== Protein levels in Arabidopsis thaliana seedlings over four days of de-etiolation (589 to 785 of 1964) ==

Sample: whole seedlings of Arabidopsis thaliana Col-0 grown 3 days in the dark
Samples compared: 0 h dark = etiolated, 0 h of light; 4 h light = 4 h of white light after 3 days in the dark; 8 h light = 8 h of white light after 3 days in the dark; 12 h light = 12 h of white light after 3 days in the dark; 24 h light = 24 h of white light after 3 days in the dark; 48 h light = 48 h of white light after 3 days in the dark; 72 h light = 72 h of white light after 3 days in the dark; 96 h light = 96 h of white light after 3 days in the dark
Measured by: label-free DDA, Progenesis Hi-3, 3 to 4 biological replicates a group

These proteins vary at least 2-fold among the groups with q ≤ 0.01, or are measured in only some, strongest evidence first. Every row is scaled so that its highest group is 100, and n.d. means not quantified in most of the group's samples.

symbol,protein name,0 h dark,4 h light,8 h light,12 h light,24 h light,48 h light,72 h light,96 h light
RPL1,Large ribosomal subunit protein uL1c,29,33,41,36,68,100,95,97
MRS2-11,"Magnesium transporter MRS2-11, chloroplastic",10,19,21,25,50,58,100,77
GLYK,"D-glycerate 3-kinase, chloroplastic",36,21,20,23,45,71,96,100
At5g06290,"2-Cys peroxiredoxin BAS1-like, chloroplastic",30,33,40,42,61,87,94,100
BAS1,"2-Cys peroxiredoxin BAS1, chloroplastic",29,34,41,42,64,89,95,100
At3g08740,Elongation factor P (EF-P) family protein,33,34,41,42,77,99,100,93
EMB86,"Alanine--tRNA ligase, chloroplastic/mitochondrial",35,24,23,26,43,74,98,100
At1g06690,"Uncharacterized oxidoreductase At1g06690, chloroplastic",12,18,20,27,42,45,79,100
DEGP1,"Protease Do-like 1, chloroplastic",23,20,24,22,44,71,90,100
UGE1,Bifunctional UDP-glucose 4-epimerase and UDP-xylose 4-epimerase 1,67,100,85,95,72,60,32,26
At1g04660,Uncharacterized protein,100,76,76,63,31,34,17,19
UGT73C5,UDP-glycosyltransferase 73C5,22,21,37,42,58,100,79,75
At1g14810,Semialdehyde dehydrogenase family protein,38,38,40,42,61,94,100,98
At5g19100,Eukaryotic aspartyl protease family protein,82,99,100,96,62,33,13,12
IF3-4,"Translation initiation factor IF3-4, chloroplastic",24,20,30,30,50,84,83,100
PDE338,"Protein PIGMENT DEFECTIVE 338, chloroplastic",12,19,16,26,40,71,69,100
At3g29185,Uncharacterized protein At3g29185,19,21,31,31,64,41,100,87
At1g47970,At1g47970,100,98,80,73,59,14,39,4
LIL3.1,"Light-harvesting complex-like protein 3 isotype 1, chloroplastic",38,31,43,43,75,89,97,100
DPE2,4-alpha-glucanotransferase DPE2,36,35,35,38,47,49,100,96
CYP19-4,Peptidyl-prolyl cis-trans isomerase CYP19-4,97,100,88,75,59,45,35,31
PDF1,Protodermal factor 1,86,86,100,95,51,37,31,28
RPS13,Small ribosomal subunit protein uS13c,26,30,37,32,65,96,100,100
ACT2,Actin-2,44,47,49,100,36,5,4,11
HOL1,Thiocyanate methyltransferase 1,22,35,50,62,74,100,93,87
At1g04420,Aldo/keto reducatase family protein,21,21,26,28,59,79,100,98
PER42,Peroxidase 42,27,25,32,41,52,70,83,100
At2g28490,Vicilin-like seed storage protein At2g28490,20,30,100,24,7,7,4,8
UBP12,Ubiquitin C-terminal hydrolase 12,29,26,28,32,45,73,92,100
At5g61820,Stress up-regulated Nod 19 protein,63,72,100,79,60,38,27,28
At4g29590,S-adenosyl-L-methionine-dependent methyltransferases superfamily protein,25,24,32,36,65,72,100,92
GATA,"Glutamyl-tRNA(Gln) amidotransferase subunit A, chloroplastic/mitochondrial",25,34,35,31,76,100,92,93
UGT78D2,Flavonol 3-O-glucosyltransferase,9,16,20,42,55,54,100,79
AMY3,"Alpha-amylase 3, chloroplastic",27,29,30,37,31,54,85,100
At5g19130,GPI transamidase component family protein / Gaa1-like family protein,53,92,80,81,100,62,11,9
GET3D,"ATPase GET3D, chloroplastic",19,21,19,17,49,70,100,99
UBP13,Ubiquitin C-terminal hydrolase 13,29,26,28,32,45,73,92,100
At5g47840,"Adenylate kinase 2, chloroplastic",21,24,28,36,54,78,100,99
PME44,Probable pectinesterase/pectinesterase inhibitor 44,100,77,76,65,38,23,17,16
GGPPS1/At3g14510/At3g32040,"Heterodimeric geranylgeranyl pyrophosphate synthase large subunit 1, chloroplastic",28,33,37,44,66,100,98,100
OTC,"Ornithine transcarbamylase, chloroplastic",35,45,45,44,53,62,84,100
NDC1,"Alternative NAD(P)H-ubiquinone oxidoreductase C1, chloroplastic/mitochondrial",23,23,21,29,43,76,94,100
At2g35800,EF-hand domain-containing protein,7,15,15,25,30,43,100,99
PP16-2,16 kDa phloem protein 2,100,96,95,91,65,54,25,21
CYS4,Cysteine proteinase inhibitor 4,100,86,79,80,62,32,39,31
TIC55,"Protein TIC 55, chloroplastic",10,13,19,17,53,68,92,100
At2g21530,At2g21530,31,32,31,30,49,76,98,100
BAG4,BAG family molecular chaperone regulator 4,22,21,22,23,27,37,100,78
AIG2C,Protein AIG2 C,85,100,86,78,83,82,24,9
At3g26770,Alcohol dehydrogenase-like protein,100,79,88,81,57,55,18,13
CSD1,Superoxide dismutase [Cu-Zn] 1,100,96,98,100,76,50,34,28
At1g07700,"Thioredoxin-like 4, chloroplastic",26,35,23,41,49,97,100,93
HHL1,"Protein HHL1, chloroplastic",16,22,29,16,39,82,59,100
RPL27,Large ribosomal subunit protein bL27c,15,32,27,39,77,100,72,84
AT3G04260.1,,25,26,28,32,48,69,100,84
PFP-ALPHA1,Pyrophosphate--fructose 6-phosphate 1-phosphotransferase subunit alpha 1,42,48,42,37,35,44,80,100
At5g28840,"GDP-mannose 3,5-epimerase",38,47,44,49,68,85,100,99
SCPL40,Serine carboxypeptidase-like 40,100,93,84,59,55,41,24,30
At1g09500,AT1G09500 protein,98,100,92,83,75,75,33,21
At5g64460,Phosphoglycerate mutase-like protein 1,31,23,34,25,37,51,82,100
At1g12010,1-aminocyclopropane-1-carboxylate oxidase 3,100,88,90,81,70,49,31,23
PPOX1,"Protoporphyrinogen oxidase 1, chloroplastic",30,32,46,39,89,95,100,99
At4g30620,"Nucleoid-associated protein At4g30620, chloroplastic",29,29,42,38,71,93,91,100
ADS3,"Palmitoyl-monogalactosyldiacylglycerol delta-7 desaturase, chloroplastic",3,18,73,31,100,78,62,97
LEA7,Late embryogenesis abundant protein 7,100,80,72,74,50,20,20,18
At5g09890,non-specific serine/threonine protein kinase,4,8,8,11,49,45,100,90
EMB2761,"Threonine--tRNA ligase, chloroplastic/mitochondrial 2",25,24,21,26,40,69,100,100
OMR1,"Threonine dehydratase biosynthetic, chloroplastic",29,33,23,32,45,90,96,100
At4g08520,Coatomer subunit zeta-3,100,97,88,80,62,25,40,39
RIBA2,"Monofunctional riboflavin biosynthesis protein RIBA 2, chloroplastic",14,33,25,21,39,62,100,93
TIC110,"Protein TIC110, chloroplastic",36,32,38,39,62,73,90,100
At3g60450,Phosphoglycerate mutase family protein,100,88,99,94,69,51,38,35
DEGP7,Protease Do-like 7,25,26,28,27,34,70,100,91
AT3G27160.1,,21,13,24,22,29,28,86,100
TL17,"Thylakoid lumenal 17.4 kDa protein, chloroplastic",33,28,31,36,62,75,100,98
AT5G05480.1,,100,60,84,61,40,26,15,6
UGE3,Bifunctional UDP-glucose 4-epimerase and UDP-xylose 4-epimerase 3,99,100,100,87,78,51,19,23
ECHIA,"Probable enoyl-CoA hydratase 1, peroxisomal",96,97,99,100,77,50,36,26
At2g43945,Cysteine sulfinate desulfinase/cysteine desulfurase and related enzymes,25,35,34,38,72,89,100,92
At5g48220,indole-3-glycerol-phosphate synthase,36,38,45,49,68,90,99,100
DRM1,Dormancy-associated protein 1,100,26,10,7,8,11,10,11
NIFU1,"NifU-like protein 1, chloroplastic",34,31,39,37,55,84,90,100
At1g16870,Small ribosomal subunit protein mS29,62,100,85,55,61,48,32,14
At3g16190,Probable inactive nicotinamidase At3g16190,100,92,90,85,74,52,37,33
OEP161,"Outer envelope pore protein 16-1, chloroplastic",28,30,32,32,45,66,86,100
AT5G46950.1,,100,87,70,88,64,49,24,23
At1g56680,chitinase,19,20,12,8,16,100,87,61
RH47,"DEAD-box ATP-dependent RNA helicase 47, mitochondrial",100,76,69,59,69,52,14,10
CML19,Calcium-binding protein CML19,70,100,68,92,66,31,20,14
SQS1,Squalene synthase 1,78,100,76,61,38,26,21,12
At5g24490,30S ribosomal protein,22,29,40,36,52,62,100,98
At3g12760,Defective in cullin neddylation protein,33,28,35,32,55,78,100,89
XTH31,Xyloglucan endotransglucosylase/hydrolase protein 31,22,27,59,100,75,71,81,62
At5g13030,Selenoprotein O,75,74,89,96,100,97,26,28
ASA2,"Anthranilate synthase alpha subunit 2, chloroplastic",25,24,25,33,54,70,86,100
At2g44920,"Thylakoid lumenal 15 kDa protein 1, chloroplastic",45,36,42,38,55,76,100,94
At1g79270,YTH domain-containing family protein,58,90,100,81,68,44,15,17
PLP1/PLP5,Patatin-like protein 1,100,97,88,98,91,65,30,20
PDF1B,"Peptide deformylase 1B, chloroplastic/mitochondrial",35,34,48,49,80,100,80,83
At5g56900,Zinc finger CCCH domain-containing protein 64,62,87,62,100,67,44,8,11
SSL4,Protein STRICTOSIDINE SYNTHASE-LIKE 4,13,16,17,25,56,91,92,100
At2g03420,Uncharacterized protein At2g03420,18,21,20,32,56,76,96,100
EGY1,"Probable zinc metalloprotease EGY1, chloroplastic",30,29,37,33,51,50,98,100
At2g45990,Ribosomal RNA small subunit methyltransferase G,39,35,42,45,68,100,86,99
RABA2B,Ras-related protein RABA2b,78,100,98,67,41,30,18,13
At5g48480,Uncharacterized protein At5g48480,31,31,29,32,50,67,77,100
At5g44310,Late embryogenesis abundant protein (LEA) family protein,96,87,100,90,63,16,28,18
GLUTRBP,"Glutamyl-tRNA reductase-binding protein, chloroplastic",24,38,37,52,85,100,86,75
SQD1,"UDP-sulfoquinovose synthase, chloroplastic",30,34,43,45,75,95,100,98
LPA1,"Protein LOW PSII ACCUMULATION 1, chloroplastic",40,28,48,42,76,100,86,85
At2g35830,AT2G35830 protein,29,27,28,28,48,69,100,93
At1g77930,J domain-containing protein,7,8,6,24,38,48,100,97
FTSZ1,"Cell division protein FtsZ homolog 1, chloroplastic",27,29,34,30,57,82,73,100
At1g60990,"Putative transferase At1g60990, chloroplastic",28,30,40,40,79,100,99,95
At2g21385,Uncharacterized protein,43,36,43,43,60,80,86,100
FKBP16-1,"Peptidyl-prolyl cis-trans isomerase FKBP16-1, chloroplastic",32,32,36,32,63,96,100,97
At5g55050,GDSL esterase/lipase At5g55050,90,100,83,67,47,33,27,22
APG3,"Peptide chain release factor APG3, chloroplastic",29,34,44,48,94,88,88,100
RPL13,Large ribosomal subunit protein uL13c,10,19,21,24,56,100,74,83
CP29B,"RNA-binding protein CP29B, chloroplastic",36,36,47,46,70,100,78,79
At4g31830,(thale cress) hypothetical protein,100,87,89,88,43,10,23,16
DELTA-OAT,"Ornithine aminotransferase, mitochondrial",82,95,100,69,59,43,28,25
CLPP4,"ATP-dependent Clp protease proteolytic subunit 4, chloroplastic",38,41,43,47,73,98,96,100
ISPG,"4-hydroxy-3-methylbut-2-en-1-yl diphosphate synthase (ferredoxin), chloroplastic",29,36,37,45,63,79,95,100
SCYL2B/SCYL2A,SCY1-like protein 2 B,79,61,84,100,36,21,18,16
At5g27390,PsbP C-terminal domain-containing protein,24,10,19,15,46,57,95,100
STR18,Thiosulfate sulfurtransferase 18,95,100,75,78,73,43,33,24
AT5G47950.1,,50,100,74,57,41,44,25,11
At5g61350,Probable receptor-like protein kinase At5g61350,100,99,67,80,52,53,9,16
MLP43,MLP-like protein 43,34,27,35,38,48,66,88,100
AT1G45201.1,,17,20,23,32,50,70,75,100
BGLU19,Beta-glucosidase 19,84,90,100,85,55,42,37,30
CGLD27,"Protein CONSERVED IN THE GREEN LINEAGE AND DIATOMS 27, chloroplastic",15,9,16,8,25,51,85,100
AT5G08540.1,,32,35,42,45,59,83,88,100
At5g55610,Isopentenyl-diphosphate delta-isomerase,60,100,58,72,54,33,4,19
RPL6,Large ribosomal subunit protein uL6c,24,21,33,35,57,100,88,92
CXE5/CXE3,Probable carboxylesterase 5,20,26,34,32,54,68,84,100
HOZ,"Non-canonical heme oxygenase HOZ, chloroplastic",19,30,38,33,79,100,73,82
DEX1,Protein DEFECTIVE IN EXINE FORMATION 1,100,94,92,81,60,57,25,25
CWINV6,"Beta-fructofuranosidase, insoluble isoenzyme CWINV6",78,87,98,100,60,28,34,13
CLPD,"Chaperone protein ClpD, chloroplastic",18,23,26,30,70,100,99,74
CLPP6,"ATP-dependent Clp protease proteolytic subunit 6, chloroplastic",29,34,37,37,57,60,90,100
CYP97B3,"Cytochrome P450 97B3, chloroplastic",8,11,11,15,27,100,88,46
ABCI6,"ABC transporter I family member 6, chloroplastic",35,40,48,49,70,100,89,92
CPN60B3,"Chaperonin 60 subunit beta 3, chloroplastic",34,37,45,50,77,95,95,100
OEP37,"Outer envelope pore protein 37, chloroplastic",31,37,40,41,64,81,92,100
At1g02475,Polyketide cyclase/dehydrase and lipid transport superfamily protein,20,23,18,18,50,69,81,100
STN7,"Serine/threonine-protein kinase STN7, chloroplastic",7,6,5,16,3,37,43,100
At5g20130,(thale cress) hypothetical protein,21,21,27,33,40,22,85,100
At5g35970,AT5G35970 protein,16,18,19,15,10,42,73,100
CATHB3,Cathepsin B-like protease 3,100,95,97,93,79,53,38,31
OBAP2C,Oil body-associated protein 2C,92,90,100,86,78,56,39,29
ERD15,Protein EARLY RESPONSIVE TO DEHYDRATION 15,100,40,26,24,22,30,15,15
PAP4,"Probable plastid-lipid-associated protein 4, chloroplastic",44,40,43,41,59,79,100,100
PDC3,Pyruvate decarboxylase 3,95,63,40,100,60,37,12,8
NADK2,"NAD kinase 2, chloroplastic",22,26,29,33,50,99,89,100
PICBP,Calmodulin binding protein PICBP,38,38,72,65,95,100,21,8
At1g36320,Uncharacterized protein,27,22,33,22,46,72,97,100
CHI1,Chalcone--flavanone isomerase 1,30,31,40,53,63,85,100,95
SMD3A,Small nuclear ribonucleoprotein SmD3a,100,83,91,86,63,44,26,17
At3g56290,GATA-type transcription activator N-terminal domain-containing protein,15,18,26,28,45,68,48,100
At3g07680,Transmembrane emp24 domain-containing protein p24beta2,91,97,100,77,57,47,39,26
At1g26761,Arabinanase/levansucrase/invertase,13,4,6,18,26,71,92,100
LPD1,"Dihydrolipoyl dehydrogenase 1, mitochondrial",40,39,44,48,64,87,95,100
RD19A,Cysteine protease RD19A,97,82,98,100,72,45,40,37
At1g29025,Calcium-binding EF-hand family protein,90,100,64,52,40,32,15,19
AT2S1,2S seed storage protein 1,53,67,100,54,13,61,6,16
LESV,"Protein LIKE EARLY STARVATION, chloroplastic",16,13,22,15,24,43,71,100
CLPP5,"ATP-dependent Clp protease proteolytic subunit 5, chloroplastic",30,35,41,40,50,78,82,100
At4g12980,Cytochrome b561 and DOMON domain-containing protein At4g12980,24,34,32,28,49,70,88,100
At4g01883,Coenzyme Q-binding protein COQ10 START domain-containing protein,25,22,32,36,42,66,97,100
NRT3.1,High-affinity nitrate transporter 3.1,80,84,96,100,30,27,24,20
CITRX,"Thioredoxin-like protein CITRX, chloroplastic",27,36,48,52,89,100,94,90
At1g03920,non-specific serine/threonine protein kinase,100,57,54,64,27,22,10,14
SCPL48/SCPL47,Serine carboxypeptidase-like 48,7,8,6,7,10,53,77,100
ELIP2,"Early light-induced protein 2, chloroplastic",21,52,89,100,66,27,23,31
BAM2,"Beta-amylase 2, chloroplastic",8,7,14,15,29,48,93,100
BRR2A/BRR2B,DExH-box ATP-dependent RNA helicase DExH12,17,19,19,18,16,17,76,100
PHOT1,Phototropin-1,100,72,59,53,47,33,33,31
ELF5A-3,Eukaryotic translation initiation factor 5A-3,100,84,85,87,63,43,42,42
PFP-BETA1,Pyrophosphate--fructose 6-phosphate 1-phosphotransferase subunit beta 1,100,81,77,76,50,42,34,38
At2g26230,Uricase,100,89,74,75,56,46,18,17
AT1G71920.2,,14,21,22,18,19,9,100,100
At4g34920,Phosphatidylinositol-specific phospholipase C X domain-containing protein,22,38,32,33,54,65,100,87
SCPL20/SCPL21,Serine carboxypeptidase-like 20,100,90,79,67,57,57,33,32
PTAC14,Protein PLASTID TRANSCRIPTIONALLY ACTIVE 14,21,33,35,37,76,74,100,72
PNSL5,"Photosynthetic NDH subunit of lumenal location 5, chloroplastic",43,39,49,47,70,100,97,93
DHAR3,"Glutathione S-transferase DHAR3, chloroplastic",28,27,32,29,46,70,100,95
AHL27,AT-hook motif nuclear-localized protein 27,100,85,99,55,60,30,6,6
THIC,"Phosphomethylpyrimidine synthase, chloroplastic",40,38,37,41,53,85,93,100
At2g34810,Berberine bridge enzyme-like 16,48,24,24,10,26,66,100,97
EXO,Protein EXORDIUM,100,83,65,66,34,29,10,11
CPN60B4,"Chaperonin 60 subunit beta 4, chloroplastic",19,16,28,12,25,47,83,100
At2g18540,Vicilin-like seed storage protein At2g18540,99,72,100,81,39,38,30,33
At3g08030,Uncharacterized protein At3g08030,50,45,36,42,51,74,100,99
GWD3,"Phosphoglucan, water dikinase, chloroplastic",35,35,38,38,44,65,88,100
At1g79990,Coatomer subunit beta'-1,81,100,72,70,57,54,19,20